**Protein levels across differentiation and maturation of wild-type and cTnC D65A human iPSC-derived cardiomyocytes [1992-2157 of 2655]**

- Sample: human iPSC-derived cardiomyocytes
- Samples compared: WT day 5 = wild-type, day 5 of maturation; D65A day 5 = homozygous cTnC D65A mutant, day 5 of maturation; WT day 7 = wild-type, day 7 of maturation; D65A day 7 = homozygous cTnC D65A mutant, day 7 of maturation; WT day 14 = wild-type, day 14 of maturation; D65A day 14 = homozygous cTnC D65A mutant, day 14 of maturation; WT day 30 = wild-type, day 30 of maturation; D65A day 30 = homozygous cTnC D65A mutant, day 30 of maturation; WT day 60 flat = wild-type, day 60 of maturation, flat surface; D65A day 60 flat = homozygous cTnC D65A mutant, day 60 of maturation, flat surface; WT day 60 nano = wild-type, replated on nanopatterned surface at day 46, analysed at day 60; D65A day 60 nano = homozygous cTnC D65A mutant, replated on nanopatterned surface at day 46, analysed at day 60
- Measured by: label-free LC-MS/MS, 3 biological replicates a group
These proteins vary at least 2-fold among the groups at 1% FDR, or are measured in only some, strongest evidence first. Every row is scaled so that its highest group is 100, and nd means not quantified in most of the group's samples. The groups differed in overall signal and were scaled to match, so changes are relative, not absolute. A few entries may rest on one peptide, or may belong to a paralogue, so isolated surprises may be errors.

Gene name,Protein name,WT day 5,D65A day 5,WT day 7,D65A day 7,WT day 14,D65A day 14,WT day 30,D65A day 30,WT day 60 flat,D65A day 60 flat,WT day 60 nano,D65A day 60 nano
DPYSL2,Dihydropyrimidinase-related protein 2,96,100,59,89,59,47,37,32,21,51,40,42
PTPRD,Receptor-type tyrosine-protein phosphatase delta,14,69,35,32,49,50,79,100,64,80,56,72
TTN,Titin,29,32,34,49,36,44,81,49,100,59,64,53
UBR7,Putative E3 ubiquitin-protein ligase UBR7,90,100,39,46,17,20,30,49,17,52,nd,31
MRPL53,Large ribosomal subunit protein mL53,35,19,33,34,56,51,43,91,60,72,100,95
QRICH1,Transcriptional regulator QRICH1,100,66,82,71,72,59,15,39,32,35,23,26
SPAG5,Sperm-associated antigen 5,100,96,66,50,31,15,nd,nd,nd,nd,nd,nd
TRIM26,Tripartite motif-containing protein 26,30,17,42,20,19,41,88,100,nd,44,68,68
TIPRL,TIP41-like protein,32,25,32,26,40,39,100,58,76,38,64,60
BTF3,Transcription factor BTF3,100,65,93,72,33,33,42,48,31,35,48,34
SACS,Sacsin,21,26,22,30,29,30,55,64,96,38,100,61
STK33,Serine/threonine-protein kinase 33,29,19,38,23,22,39,61,97,75,90,63,100
GTF3C1,General transcription factor 3C polypeptide 1,89,73,100,65,51,49,29,26,23,26,21,20
ANKHD1,Ankyrin repeat and KH domain-containing protein 1,88,100,67,22,45,26,26,25,25,24,28,22
PIAS1,E3 SUMO-protein ligase PIAS1,27,26,44,31,61,66,46,88,43,100,76,56
ENO2,Gamma-enolase,36,35,38,35,79,72,92,54,100,28,74,44
NMRAL1,NmrA-like family domain-containing protein 1,90,55,100,39,49,67,32,69,41,50,20,14
EFTUD2,116 kDa U5 small nuclear ribonucleoprotein component,100,100,82,92,76,67,45,46,45,38,36,37
FNDC3A,Fibronectin type-III domain-containing protein 3A,57,48,72,58,100,66,45,32,14,24,29,19
ERMP1,Endoplasmic reticulum metallopeptidase 1,48,28,62,48,92,95,90,100,80,88,86,87
FKBP4,Peptidyl-prolyl cis-trans isomerase FKBP4,100,91,86,73,55,46,54,43,27,33,49,35
RYR1,Ryanodine receptor 1,10,87,5,42,17,24,nd,26,100,38,20,81
PLS3,Plastin-3,30,58,37,76,100,36,17,31,22,99,30,67
NDUFV2,"NADH dehydrogenase [ubiquinone] flavoprotein 2, mitochondrial",25,26,24,40,52,54,100,60,84,33,44,44
ZZEF1,Zinc finger ZZ-type and EF-hand domain-containing protein 1,31,31,33,24,37,42,45,100,46,91,61,62
ARMC6,Armadillo repeat-containing protein 6,91,100,84,78,42,50,43,59,43,25,35,32
SMARCB1,SWI/SNF-related matrix-associated actin-dependent regulator of chromatin subfamily B member 1,47,100,44,51,28,32,23,31,26,25,34,20
RPL31,60S ribosomal protein L31,42,100,39,62,26,14,34,20,36,13,28,30
ARRB1,Beta-arrestin-1,23,17,17,17,100,50,47,58,51,55,78,79
LIX1L,LIX1-like protein,26,26,36,38,24,61,64,75,62,100,75,75
NIT1,Deaminated glutathione amidase,45,32,46,40,58,83,90,99,100,80,86,98
CHERP,Calcium homeostasis endoplasmic reticulum protein,69,100,57,66,47,39,25,32,14,48,29,14
LASP1,LIM and SH3 domain protein 1,nd,45,40,35,85,61,23,15,40,74,38,100
SUPT4H1,Transcription elongation factor SPT4,84,100,60,56,45,21,53,21,26,15,20,30
CEP131,Centrosomal protein of 131 kDa,82,100,92,55,23,43,17,49,nd,41,19,47
APEX1,DNA repair nuclease/redox regulator APEX1,73,100,40,70,53,33,32,38,28,35,17,28
BCKDHB,"2-oxoisovalerate dehydrogenase subunit beta, mitochondrial",26,24,17,33,58,69,41,37,100,75,51,58
PRMT3,Protein arginine N-methyltransferase 3,91,100,59,45,57,45,27,23,27,27,30,17
DCTN4,Dynactin subunit 4,15,58,25,41,44,38,61,81,59,36,80,100
PARD6B,Partitioning defective 6 homolog beta,72,45,100,61,84,46,91,79,46,30,45,27
AK2,"Adenylate kinase 2, mitochondrial",27,24,35,26,53,100,71,79,93,55,85,73
USP46,Ubiquitin carboxyl-terminal hydrolase 46,18,17,47,21,32,64,55,100,54,64,62,48
VPS51,Vacuolar protein sorting-associated protein 51 homolog,30,23,69,37,43,69,54,100,45,85,76,76
PLXNB2,Plexin-B2,26,28,25,34,49,75,65,60,72,100,49,95
MED24,Mediator complex subunit 24,76,72,100,75,31,47,23,33,24,45,26,25
LAMP2,Lysosome-associated membrane glycoprotein 2,25,21,39,31,50,72,64,92,63,72,100,66
PSMD2,26S proteasome non-ATPase regulatory subunit 2,29,21,29,23,26,45,91,38,100,35,86,34
PRTG,Protogenin,88,100,75,80,17,nd,nd,nd,nd,nd,nd,nd
OCLN,Occludin,50,100,11,95,75,17,nd,nd,nd,nd,34,nd
PPID,Peptidyl-prolyl cis-trans isomerase D,94,90,100,77,72,61,73,50,49,30,45,49
EIF4EBP1,Eukaryotic translation initiation factor 4E-binding protein 1,38,38,25,24,24,45,100,57,90,17,49,48
UBTF,Nucleolar transcription factor 1,80,100,35,60,39,26,17,16,24,22,29,15
GLB1,Beta-galactosidase,37,33,35,28,43,26,65,100,54,83,45,83
YLPM1,YLP motif-containing protein 1,54,100,55,46,37,35,34,39,21,26,26,38
KLHDC4,Kelch domain-containing protein 4,100,99,89,78,37,23,30,40,35,27,21,23
OCIAD1,OCIA domain-containing protein 1,30,38,17,30,34,58,52,57,80,87,77,100
MEST,Mesoderm-specific transcript homolog protein,52,16,45,16,94,100,48,26,48,84,82,34
WARS2,"Tryptophan--tRNA ligase, mitochondrial",35,20,51,33,41,75,61,68,100,77,94,75
PAICS,Bifunctional phosphoribosylaminoimidazole carboxylase/phosphoribosylaminoimidazole succinocarboxamide synthetase,100,62,93,69,64,44,49,58,27,43,36,25
GLRX,Glutaredoxin-1,41,47,100,60,68,53,61,47,46,21,76,80
SLC25A10,Mitochondrial dicarboxylate carrier,29,20,36,24,77,86,66,55,100,64,83,90
EHMT2,Histone-lysine N-methyltransferase EHMT2,97,84,100,89,67,55,43,28,34,29,49,25
EZH2,Histone-lysine N-methyltransferase EZH2,37,100,31,44,15,nd,nd,16,26,nd,nd,nd
CENPX,Centromere protein X,98,49,100,32,24,22,29,28,22,22,19,53
CDCA8,Borealin,78,100,51,72,18,nd,nd,21,nd,nd,nd,nd
MRPL4,Large ribosomal subunit protein uL4m,31,38,44,41,33,74,17,93,59,67,93,100
AUH,"Methylglutaconyl-CoA hydratase, mitochondrial",17,44,23,24,42,34,35,50,100,49,51,49
PNO1,RNA-binding protein PNO1,71,51,98,100,65,72,19,46,21,47,57,37
RICTOR,Rapamycin-insensitive companion of mTOR,23,25,18,17,26,49,56,73,86,100,47,82
PDPR,"Pyruvate dehydrogenase phosphatase regulatory subunit, mitochondrial",42,27,38,30,58,99,62,74,100,80,97,89
PC,"Pyruvate carboxylase, mitochondrial",68,81,91,100,94,81,39,29,23,75,47,53
HSPB8,Heat shock protein beta-8,nd,nd,nd,nd,nd,nd,61,68,80,20,100,55
PRPF8,Pre-mRNA-processing-splicing factor 8,100,98,73,100,86,63,47,46,47,55,25,37
ATAD3A,ATPase family AAA domain-containing protein 3A,29,55,38,58,72,64,49,60,100,63,84,78
EXOC6B,Exocyst complex component 6B,40,26,53,31,45,63,97,100,92,99,89,78
BRD4,Bromodomain-containing protein 4,100,96,99,97,57,66,52,59,27,57,32,29
CECR2,Chromatin remodeling regulator CECR2,55,34,39,29,19,17,98,17,100,28,68,24
CAMKMT,Calmodulin-lysine N-methyltransferase,100,63,94,65,58,26,34,33,21,23,19,36
MYH11,Myosin-11,27,27,43,38,59,28,27,25,22,100,37,71
MAP2K6,Dual specificity mitogen-activated protein kinase kinase 6,70,100,85,84,59,54,28,53,22,45,45,17
IFT57,Intraflagellar transport protein 57 homolog,100,71,76,71,27,71,35,60,nd,16,35,18
DAAM1,Disheveled-associated activator of morphogenesis 1,36,27,18,25,22,37,92,80,100,90,67,68
OR1M1,Olfactory receptor 1M1,35,26,57,14,51,37,52,29,30,100,63,94
IRF3,Interferon regulatory factor 3,100,91,59,79,68,37,63,43,19,44,63,39
MYBBP1A,Myb-binding protein 1A,72,61,100,64,64,55,25,35,16,33,30,22
RBM7,"RNA binding motif protein 7, isoform CRA_c",53,44,100,41,40,51,26,64,34,30,26,16
ITPR1,"Inositol 1,4,5-trisphosphate receptor type 1",19,44,43,92,44,80,31,37,33,100,68,89
TELO2,Telomere length regulation protein TEL2 homolog,100,68,81,92,49,34,26,23,28,45,25,44
SLC39A8,Metal cation symporter ZIP8,30,31,20,100,33,nd,nd,19,nd,14,nd,8
DHX15,ATP-dependent RNA helicase DHX15,100,63,93,75,91,65,35,44,39,53,49,37
TAPT1,Transmembrane anterior posterior transformation protein 1 homolog,12,12,12,10,nd,nd,48,36,60,42,100,52
ZYX,Zyxin,24,32,21,33,35,37,57,26,74,82,97,100
NFATC2,"Nuclear factor of activated T-cells, cytoplasmic 2",nd,nd,nd,nd,48,100,nd,26,nd,22,nd,13
XPO4,Exportin-4,44,17,33,59,48,68,32,45,38,100,51,51
GNS,N-acetylglucosamine-6-sulfatase,22,24,26,26,28,33,55,77,39,50,89,100
TEX2,Testis-expressed protein 2,37,21,35,29,41,68,93,86,63,100,86,82
DCTN3,Dynactin subunit 3,39,35,30,30,51,45,91,58,73,33,58,100
COPZ1,Coatomer subunit zeta,26,100,25,77,36,16,15,21,25,34,22,28
FAM185A,Protein FAM185A,37,19,40,21,42,45,65,44,95,57,100,94
CPSF2,Cleavage and polyadenylation specificity factor subunit 2,88,100,61,81,49,30,37,26,73,27,20,21
ARFIP2,Arfaptin-2,67,46,100,63,77,64,nd,37,15,43,17,30
RP2,Protein XRP2,36,100,23,47,51,60,18,46,61,72,35,77
ULK3,Serine/threonine-protein kinase ULK3,26,19,51,32,39,82,63,74,93,80,100,95
PPP4C,Serine/threonine-protein phosphatase 4 catalytic subunit,100,87,73,70,59,44,34,38,36,31,46,36
RAE1,Rae1 protein homolog,78,100,36,76,56,24,30,31,33,21,17,33
PYCR2,Pyrroline-5-carboxylate reductase 2,49,45,53,54,100,59,19,24,20,50,38,38
SENP3-EIF4A1,SENP3-EIF4A1 readthrough (NMD candidate),35,100,35,82,46,20,23,22,21,20,16,19
PUDP,Pseudouridine-5'-phosphatase,15,15,40,22,29,50,69,100,64,34,39,34
ASPN,Asporin,18,20,16,18,23,21,23,34,55,100,29,35
NSUN5,28S rRNA (cytosine-C(5))-methyltransferase,86,83,100,73,56,45,nd,30,33,23,nd,20
ARFGEF2,Brefeldin A-inhibited guanine nucleotide-exchange protein 2,40,23,43,20,39,55,43,62,100,72,45,56
FMOD,Fibromodulin,nd,nd,nd,nd,85,35,72,50,100,42,18,25
CENPC,Centromere protein C,82,73,100,52,47,41,22,35,20,39,33,18
CHMP6,Charged multivesicular body protein 6,15,16,38,20,16,nd,51,69,45,26,100,60
HDHD5,Haloacid dehalogenase-like hydrolase domain-containing 5,21,26,15,22,84,100,42,47,86,61,55,38
ACTR5,Actin-related protein 5,89,100,89,73,43,77,30,24,19,56,49,23
NUP54,Nucleoporin p54,42,100,54,52,44,52,17,56,23,30,45,36
MRPL17,"39S ribosomal protein L17, mitochondrial",25,18,38,35,26,83,34,100,43,66,100,56
ZBTB2,Zinc finger and BTB domain-containing protein 2,100,59,81,55,42,34,16,32,21,31,22,20
EOGT,EGF domain-specific O-linked N-acetylglucosamine transferase,51,42,83,42,39,36,39,51,16,100,60,49
UQCRC1,"Cytochrome b-c1 complex subunit 1, mitochondrial",24,31,25,32,46,69,52,58,100,56,71,66
TMED5,Transmembrane emp24 domain-containing protein 5,26,20,45,47,100,81,49,67,63,94,81,61
PABPC1,Polyadenylate-binding protein,98,100,98,83,56,52,51,49,50,40,58,49
CHTOP,Chromatin target of PRMT1 protein,44,100,33,92,20,15,31,16,22,21,26,34
XPA,DNA repair protein complementing XP-A cells,nd,30,nd,13,nd,nd,nd,nd,100,nd,18,nd
MERTK,Receptor protein-tyrosine kinase,90,54,88,33,56,74,100,44,44,15,81,77
STK19,Serine/threonine kinase 19,36,20,48,28,38,49,100,76,51,45,98,54
KDM3B,Lysine-specific demethylase 3B,75,100,57,78,42,68,37,53,41,30,26,30
STMN1,Stathmin,54,100,74,37,24,31,84,52,61,27,53,72
ISY1,Pre-mRNA-splicing factor ISY1 homolog,79,100,18,75,13,nd,44,nd,21,23,35,13
SLC25A40,Mitochondrial glutathione transporter SLC25A40,23,28,30,51,64,98,65,48,92,85,88,100
MYH9,Myosin-9,45,36,46,63,88,68,30,28,29,100,76,85
NCL,Nucleolin,100,98,91,89,55,58,54,44,51,36,49,35
DNM1,Dynamin GTPase,53,63,67,100,76,55,30,36,16,32,79,56
GINS3,DNA replication complex GINS protein PSF3,36,100,16,47,9,nd,nd,37,nd,12,nd,nd
ELOF1,Transcription elongation factor 1 homolog,74,100,70,36,38,40,27,28,50,27,28,35
QDPR,Dihydropteridine reductase,31,21,25,25,30,43,95,84,100,51,29,60
JUP,Junction plakoglobin,36,37,48,45,68,76,90,100,87,67,83,62
HELZ2,3'-5' exoribonuclease HELZ2,100,58,79,71,33,nd,nd,nd,nd,15,nd,nd
RPL37A,Large ribosomal subunit protein eL43,78,100,73,64,45,30,39,24,53,24,26,38
ZC3H11A,Zinc finger CCCH domain-containing protein 11A,79,100,74,44,28,34,35,31,nd,21,21,31
CDC123,Translation initiation factor eIF2 assembly protein,100,42,73,64,39,35,40,28,35,43,28,23
GNB2,Guanine nucleotide-binding protein G(I)/G(S)/G(T) subunit beta-2,25,26,46,22,49,65,75,60,100,68,66,62
RAB11FIP1,Rab11 family-interacting protein 1,82,100,52,73,43,54,39,33,23,27,18,22
CAP1,Adenylyl cyclase-associated protein 1,100,74,72,79,76,37,44,33,33,73,60,74
SLC39A7,Zinc transporter SLC39A7,30,16,27,41,100,56,31,51,33,46,40,45
PSME2,Proteasome activator complex subunit 2,30,18,37,23,34,45,80,100,96,69,95,88
HOOK3,Protein Hook homolog 3,31,29,28,41,53,41,40,78,32,100,60,69
SH3GLB2,Endophilin-B2,30,25,34,29,42,40,100,71,86,59,62,63
SMC1A,Structural maintenance of chromosomes protein 1A,78,100,69,67,46,40,38,27,31,33,29,30
EML4,Echinoderm microtubule-associated protein-like 4,100,90,65,90,88,51,42,22,23,56,16,34
MFAP1,Microfibrillar-associated protein 1,93,100,64,47,42,24,45,35,19,23,17,25
MRPS24,Small ribosomal subunit protein uS3m,30,23,19,29,35,60,48,66,65,59,100,54
DDX46,RNA helicase,100,95,77,55,79,68,31,34,27,43,23,38
HECTD3,E3 ubiquitin-protein ligase HECTD3,45,20,33,33,29,33,68,58,100,73,74,59
RHOT2,Mitochondrial Rho GTPase 2,32,41,43,49,54,100,64,81,85,79,94,88
A0A1W2PNV4,Actin-related protein 2/3 complex subunit 1A,77,33,28,41,100,49,52,51,73,84,66,93
ZBTB6,Zinc finger and BTB domain-containing protein 6,nd,13,42,23,18,31,100,26,65,27,35,nd
DNAJC6,Auxilin,29,16,100,64,90,94,87,74,76,52,75,45
CBR1,Carbonyl reductase [NADPH] 1,82,100,45,65,61,40,29,25,27,34,34,40
UAP1,UDP-N-acetylhexosamine pyrophosphorylase,96,86,100,82,66,49,24,31,26,53,46,46
STUB1,E3 ubiquitin-protein ligase CHIP,53,79,62,76,89,71,53,24,60,23,42,100
COMT,Catechol O-methyltransferase,30,22,33,42,53,58,49,46,85,100,55,79
PDCD6IP,Programmed cell death 6-interacting protein,34,51,40,42,48,62,76,79,100,69,74,73
SAMD4A,Protein Smaug homolog 1,nd,nd,18,18,54,84,93,94,40,54,100,59
BYSL,Bystin,100,77,72,61,47,65,29,47,24,45,21,41